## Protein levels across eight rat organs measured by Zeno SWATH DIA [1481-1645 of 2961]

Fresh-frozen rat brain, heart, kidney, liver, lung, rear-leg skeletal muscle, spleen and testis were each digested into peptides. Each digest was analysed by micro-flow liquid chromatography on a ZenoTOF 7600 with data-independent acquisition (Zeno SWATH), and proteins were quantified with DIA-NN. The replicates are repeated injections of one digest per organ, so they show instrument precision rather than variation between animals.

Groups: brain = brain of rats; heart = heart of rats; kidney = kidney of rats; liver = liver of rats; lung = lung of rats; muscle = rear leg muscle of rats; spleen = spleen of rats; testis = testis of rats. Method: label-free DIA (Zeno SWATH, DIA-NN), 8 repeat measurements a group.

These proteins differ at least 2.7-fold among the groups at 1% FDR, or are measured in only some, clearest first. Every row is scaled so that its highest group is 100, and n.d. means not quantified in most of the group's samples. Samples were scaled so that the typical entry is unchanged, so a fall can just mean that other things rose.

gene,name,brain,heart,kidney,liver,lung,muscle,spleen,testis
Rps19,Small ribosomal subunit protein eS19,22,35,40,100,34,43,65,39
Ece1,Endothelin-converting enzyme 1,n.d.,n.d.,9,20,100,n.d.,30,9
Creb1,Cyclic AMP-responsive element-binding protein 1,13,n.d.,19,44,35,n.d.,100,8
Rps20,Small ribosomal subunit protein uS10,22,36,43,100,30,45,77,38
Lta4h,Leukotriene A-4 hydrolase,33,22,40,37,100,30,81,46
Atp1b3,Sodium/potassium-transporting ATPase subunit beta-3,100,25,25,26,93,32,25,22
Rab21,Ras-related protein Rab-21,100,61,57,22,79,64,47,51
Asap1,"Arf-GAP with SH3 domain, ANK repeat and PH domain-containing protein 1",100,n.d.,7,16,27,n.d.,46,12
Rps14,Small ribosomal subunit protein uS11,22,35,43,100,30,36,72,34
Pip4k2c,Phosphatidylinositol 5-phosphate 4-kinase type-2 gamma,100,n.d.,64,17,19,n.d.,28,44
Rps5,Small ribosomal subunit protein uS7,22,37,47,100,41,38,76,52
Ssbp1,"Single-stranded DNA-binding protein, mitochondrial",34,100,42,73,28,53,33,22
Ufd1,Ubiquitin recognition factor in ER-associated degradation protein 1,36,35,23,40,27,51,36,100
Acsl4,Long-chain-fatty-acid--CoA ligase 4,42,n.d.,28,100,33,57,21,11
Magoh,Protein mago nashi homolog,27,21,42,35,72,n.d.,91,100
Hnrnph2,Heterogeneous nuclear ribonucleoprotein H2,76,49,83,63,74,40,100,23
Rpl17,Large ribosomal subunit protein uL22,23,34,41,100,34,46,57,37
Clip1,CAP-Gly domain-containing linker protein 1,41,49,23,30,42,100,30,23
Ppp2r1b,Serine/threonine-protein phosphatase 2A 65 kDa regulatory subunit A beta isoform,100,49,24,23,42,48,32,42
Rap1a,Ras-related protein Rap-1A,92,46,52,24,100,26,52,23
Txnrd1,"Thioredoxin reductase 1, cytoplasmic",34,34,100,85,41,23,31,27
Rab11b,Ras-related protein Rab-11B,100,35,84,23,88,32,39,81
Bckdk,Branched-chain alpha-ketoacid dehydrogenase kinase,31,100,69,19,24,79,n.d.,11
Yars1,"Tyrosine--tRNA ligase, cytoplasmic",52,23,26,100,26,30,34,33
Evl,Ena/VASP-like protein,21,n.d.,5,12,15,n.d.,100,n.d.
Rps15,Small ribosomal subunit protein uS19,23,33,35,100,30,44,62,39
Copg1,Coatomer subunit gamma-1,21,31,74,78,100,35,57,41
Ppp1r12a,Protein phosphatase 1 regulatory subunit 12A,53,91,41,19,100,28,85,33
Mbl1,Mannose-binding protein A,n.d.,21,9,100,7,n.d.,n.d.,n.d.
Lrp2,Low-density lipoprotein receptor-related protein 2,7,4,100,10,2,n.d.,7,7
Rpl37a,Large ribosomal subunit protein eL43,23,29,49,100,41,48,62,58
Elavl1,ELAV-like protein 1,36,28,43,42,49,23,71,100
Homer1,Homer protein homolog 1,100,10,2,4,n.d.,25,5,n.d.
Nampt,Nicotinamide phosphoribosyltransferase,27,78,42,100,42,92,36,23
Rplp0,Large ribosomal subunit protein uL10,32,23,53,100,48,47,64,61
Csnk2a1,Casein kinase II subunit alpha,100,23,34,28,30,39,37,29
Pura,Transcriptional activator protein Pur-alpha,100,13,33,20,44,22,28,17
Dnm2,Dynamin-2,91,36,56,36,100,22,70,80
Lsr,Lipolysis-stimulated lipoprotein receptor,n.d.,100,9,13,n.d.,10,n.d.,6
Nutf2,Nuclear transport factor 2,29,34,23,24,27,100,26,40
Cdk5,Cyclin-dependent kinase 5,100,8,14,8,20,n.d.,18,16
Lypla2,Acyl-protein thioesterase 2,100,54,60,77,54,49,79,23
Rpl23a,Large ribosomal subunit protein uL23,23,34,43,100,37,42,70,47
Nudt2,Bis(5'-nucleosyl)-tetraphosphatase [asymmetrical],100,40,45,18,59,87,36,51
Ola1,Obg-like ATPase 1,77,52,25,24,24,100,33,40
Snx5,Sorting nexin-5,39,28,100,73,60,24,100,31
Prkar2a,cAMP-dependent protein kinase type II-alpha regulatory subunit,95,57,60,42,91,100,24,72
Kif5b,Kinesin-1 heavy chain,50,100,65,24,74,55,51,59
Mybpc3,"Myosin-binding protein C, cardiac-type",<1,100,n.d.,n.d.,n.d.,n.d.,n.d.,2
Mat2a,S-adenosylmethionine synthase isoform type-2,43,24,100,39,35,25,41,53
Abcg2,Broad substrate specificity ATP-binding cassette transporter ABCG2,n.d.,n.d.,100,8,n.d.,n.d.,3,4
Rpl38,Large ribosomal subunit protein eL38,24,39,48,100,29,51,48,44
Krt7,"Keratin, type II cytoskeletal 7",n.d.,n.d.,16,1,100,n.d.,2,n.d.
Scamp1,Secretory carrier-associated membrane protein 1,100,27,25,14,17,n.d.,15,34
Pfkl,"ATP-dependent 6-phosphofructokinase, liver type",100,32,40,30,64,17,31,44
Pdcd6,Programmed cell death protein 6,100,24,47,31,94,24,48,77
Rpl19,Large ribosomal subunit protein eL19,24,34,40,100,30,36,59,34
Rps28,Small ribosomal subunit protein eS28,24,46,48,98,38,47,100,37
Mfn2,Mitofusin-2,100,52,35,34,25,74,16,37
Cdc5l,Cell division cycle 5-like protein,20,21,29,31,35,18,100,63
Gde1,Glycerophosphodiester phosphodiesterase 1,100,23,75,15,53,n.d.,23,37
Abhd12,Lysophosphatidylserine lipase ABHD12,100,n.d.,15,18,34,n.d.,50,29
Psmb7,Proteasome subunit beta type-7,53,50,44,62,40,51,24,100
Mat1a,S-adenosylmethionine synthase isoform type-1,n.d.,n.d.,n.d.,100,2,n.d.,n.d.,5
Tmt1b,Thiol S-methyltransferase TMT1B,n.d.,n.d.,15,100,n.d.,n.d.,n.d.,n.d.
H4c2,Histone H4,24,33,44,25,79,28,100,35
Vcam1,Vascular cell adhesion protein 1,30,n.d.,19,n.d.,46,n.d.,100,21
Coq5,"2-methoxy-6-polyprenyl-1,4-benzoquinol methylase, mitochondrial",28,100,18,34,n.d.,66,n.d.,18
Epb41l5,Band 4.1-like protein 5,12,n.d.,50,33,100,n.d.,n.d.,22
Abhd6,Monoacylglycerol lipase ABHD6,93,n.d.,29,24,15,n.d.,26,100
Mif,Macrophage migration inhibitory factor,100,45,81,99,24,28,33,58
Pgam1,Phosphoglycerate mutase 1,100,49,50,39,16,22,31,31
Trappc3,Trafficking protein particle complex subunit 3,100,50,49,24,71,31,48,88
Rps24,Small ribosomal subunit protein eS24,23,47,49,100,33,44,57,42
Cyp2e1,Cytochrome P450 2E1,n.d.,n.d.,2,100,n.d.,n.d.,n.d.,n.d.
H2bc1,Histone H2B type 1-A,22,33,49,35,84,22,100,49
Dnajb11,DnaJ homolog subfamily B member 11,24,26,34,100,28,49,31,85
Fabp5,Fatty acid-binding protein 5,98,100,35,59,90,24,76,74
Ralb,Ras-related protein Ral-B,66,19,81,17,100,14,42,65
Akt2,RAC-beta serine/threonine-protein kinase,26,66,21,24,21,100,25,76
Anxa6,Annexin A6,28,72,29,40,100,88,39,25
Fmc1,Protein FMC1 homolog,9,100,29,24,n.d.,25,13,35
Fkbp8,Peptidyl-prolyl cis-trans isomerase FKBP8,56,25,38,100,24,n.d.,35,27
Ptprc,Receptor-type tyrosine-protein phosphatase C,n.d.,n.d.,2,3,15,n.d.,100,n.d.
Eef1g,Elongation factor 1-gamma,41,25,29,46,31,80,33,100
Gpcpd1,Glycerophosphocholine phosphodiesterase GPCPD1,60,n.d.,n.d.,10,21,100,36,19
Rpl10a,Large ribosomal subunit protein uL1,25,34,48,100,40,52,68,46
Rpl13,Large ribosomal subunit protein eL13,25,30,41,100,35,43,55,37
Uso1,General vesicular transport factor p115,45,25,57,100,41,38,39,42
Phkg1,"Phosphorylase b kinase gamma catalytic chain, skeletal muscle/heart isoform",2,29,22,13,n.d.,100,n.d.,n.d.
Akap12,A-kinase anchor protein 12,21,16,13,13,61,15,36,100
Eif3b,Eukaryotic translation initiation factor 3 subunit B,36,25,46,53,51,43,52,100
Nudt5,ADP-sugar pyrophosphatase,20,31,60,62,100,n.d.,81,36
Ubqln1,Ubiquilin-1,69,31,46,88,45,25,100,91
Ddx4,Probable ATP-dependent RNA helicase DDX4,16,18,20,27,14,26,31,100
Cyp11a1,"Cholesterol side-chain cleavage enzyme, mitochondrial",100,n.d.,15,n.d.,15,n.d.,9,18
Rpl7a,Large ribosomal subunit protein eL8,25,27,46,100,35,47,51,44
Srcin1,SRC kinase signaling inhibitor 1,100,n.d.,3,n.d.,n.d.,n.d.,n.d.,5
Rbbp7,Histone-binding protein RBBP7,28,30,33,25,51,29,100,60
Sult1c2,Sulfotransferase 1C2,n.d.,n.d.,100,10,n.d.,n.d.,n.d.,n.d.
Mink1,Misshapen-like kinase 1,100,25,13,15,34,38,13,18
Nup62,Nuclear pore glycoprotein p62,18,27,26,22,30,n.d.,100,62
Rpl21,Large ribosomal subunit protein eL21,26,25,48,100,34,48,45,50
Pdzk1,Na(+)/H(+) exchange regulatory cofactor NHE-RF3,n.d.,n.d.,100,10,n.d.,n.d.,n.d.,n.d.
Rps17,Small ribosomal subunit protein eS17,25,32,47,100,39,45,85,42
Wdr1,WD repeat-containing protein 1,74,54,46,27,63,77,100,25
Olfml1,Olfactomedin-like protein 1,n.d.,23,48,13,100,n.d.,n.d.,23
Rbm42,RNA-binding protein 42,14,n.d.,24,19,40,n.d.,100,57
Twf1,Twinfilin-1,51,9,100,40,62,13,56,67
Unc45a,Protein unc-45 homolog A,14,n.d.,69,71,100,n.d.,76,63
Rab7a,Ras-related protein Rab-7a,100,25,95,49,88,35,61,33
Cadm3,Cell adhesion molecule 3,100,10,n.d.,n.d.,n.d.,3,7,n.d.
Rpl7,Large ribosomal subunit protein uL30,29,25,47,100,43,48,52,52
Pitpnb,Phosphatidylinositol transfer protein beta isoform,43,43,68,100,73,35,46,22
Magi2,"Membrane-associated guanylate kinase, WW and PDZ domain-containing protein 2",23,n.d.,n.d.,n.d.,100,n.d.,54,7
Plpp3,Phospholipid phosphatase 3,100,15,21,12,36,8,14,8
Rpl6,Large ribosomal subunit protein eL6,26,36,45,100,35,47,58,42
Kpnb1,Importin subunit beta-1,62,27,26,33,46,27,47,100
Rpl36,Large ribosomal subunit protein eL36,28,26,47,100,33,52,53,46
Rpl27a,Large ribosomal subunit protein uL15,26,37,49,100,39,49,67,43
Rps23,Small ribosomal subunit protein uS12,29,26,50,100,39,36,97,57
Faf2,FAS-associated factor 2,59,n.d.,32,40,30,n.d.,17,100
Magt1,Dolichyl-diphosphooligosaccharide--protein glycosyltransferase subunit MAGT1,n.d.,n.d.,17,43,15,19,n.d.,100
Dctn4,Dynactin subunit 4,100,42,31,17,46,38,32,57
Rpl32,Large ribosomal subunit protein eL32,26,34,50,100,35,45,42,52
Entpd5,Ectonucleoside triphosphate diphosphohydrolase 5,n.d.,n.d.,85,100,n.d.,n.d.,n.d.,18
Arhgap17,Rho GTPase-activating protein 17,n.d.,11,40,12,47,30,100,19
Erap1,Endoplasmic reticulum aminopeptidase 1,21,41,49,90,100,43,88,56
Rhoa,Transforming protein RhoA,78,51,71,47,93,32,100,26
Cyp4a2,Cytochrome P450 4A2,n.d.,n.d.,100,17,n.d.,n.d.,n.d.,n.d.
Fen1,Flap endonuclease 1,11,n.d.,9,14,33,n.d.,100,33
Eif3j,Eukaryotic translation initiation factor 3 subunit J,32,53,26,47,33,100,44,34
Skp1,S-phase kinase-associated protein 1,100,34,36,26,29,33,35,80
Cpne1,Copine-1,50,27,35,28,87,27,100,24
Pdlim4,PDZ and LIM domain protein 4,21,100,20,n.d.,14,15,66,15
Pa2g4,Proliferation-associated protein 2G4,28,26,46,52,35,31,70,100
Etf1,Eukaryotic peptide chain release factor subunit 1,33,25,35,45,37,27,42,100
Rab4a,Ras-related protein Rab-4A,100,40,19,n.d.,23,n.d.,12,n.d.
Pkia,cAMP-dependent protein kinase inhibitor alpha,16,51,n.d.,n.d.,n.d.,100,n.d.,n.d.
Arhgdia,Rho GDP-dissociation inhibitor 1,69,33,46,31,77,28,100,26
Bles03,UPF0696 protein C11orf68 homolog,100,28,35,16,62,n.d.,37,70
Gar1,H/ACA ribonucleoprotein complex subunit 1,23,20,38,48,57,18,100,53
Fads1,Acyl-CoA (8-3)-desaturase,12,n.d.,13,100,16,n.d.,16,40
Rpl28,Large ribosomal subunit protein eL28,36,17,54,100,52,31,59,72
F2,Prothrombin,n.d.,100,31,83,88,41,26,47
Nat1,Arylamine N-acetyltransferase 1,n.d.,n.d.,34,100,31,n.d.,23,14
Acaca,Acetyl-CoA carboxylase 1,45,75,17,79,42,31,16,100
Cd38,ADP-ribosyl cyclase/cyclic ADP-ribose hydrolase 1,12,42,n.d.,11,100,n.d.,96,n.d.
Acbd6,Acyl-CoA-binding domain-containing protein 6,96,44,17,19,24,n.d.,35,100
Rab18,Ras-related protein Rab-18,100,33,41,58,60,58,26,95
Gnaz,Guanine nucleotide-binding protein G(z) subunit alpha,100,n.d.,n.d.,n.d.,n.d.,n.d.,3,n.d.
Serbp1,SERPINE1 mRNA-binding protein 1,26,47,35,56,30,57,100,32
Atp2b3,Plasma membrane calcium-transporting ATPase 3,100,n.d.,n.d.,n.d.,10,n.d.,n.d.,n.d.
Stk24,Serine/threonine-protein kinase 24,74,37,62,25,100,18,84,62
Septin2,Septin-2,98,51,48,26,100,28,68,57
Usp46,Ubiquitin carboxyl-terminal hydrolase 46,100,n.d.,11,n.d.,27,n.d.,n.d.,10
Pabpn1l,Embryonic polyadenylate-binding protein 2,26,n.d.,18,21,33,n.d.,62,100
Rpl11,Large ribosomal subunit protein uL5,26,32,48,100,47,46,79,52
Rpl8,Large ribosomal subunit protein uL2,26,32,45,100,46,48,76,51
Copb1,Coatomer subunit beta,44,30,88,97,100,26,69,90
Epn2,Epsin-2,100,13,11,n.d.,94,n.d.,7,26
Enpp5,Ectonucleotide pyrophosphatase/phosphodiesterase family member 5,100,n.d.,53,n.d.,18,n.d.,n.d.,16
Rpl22,Large ribosomal subunit protein eL22,26,41,42,100,34,47,72,40
Ubtf,Nucleolar transcription factor 1,20,24,25,24,44,n.d.,100,14
Wnk1,Serine/threonine-protein kinase WNK1,42,45,18,24,52,38,60,100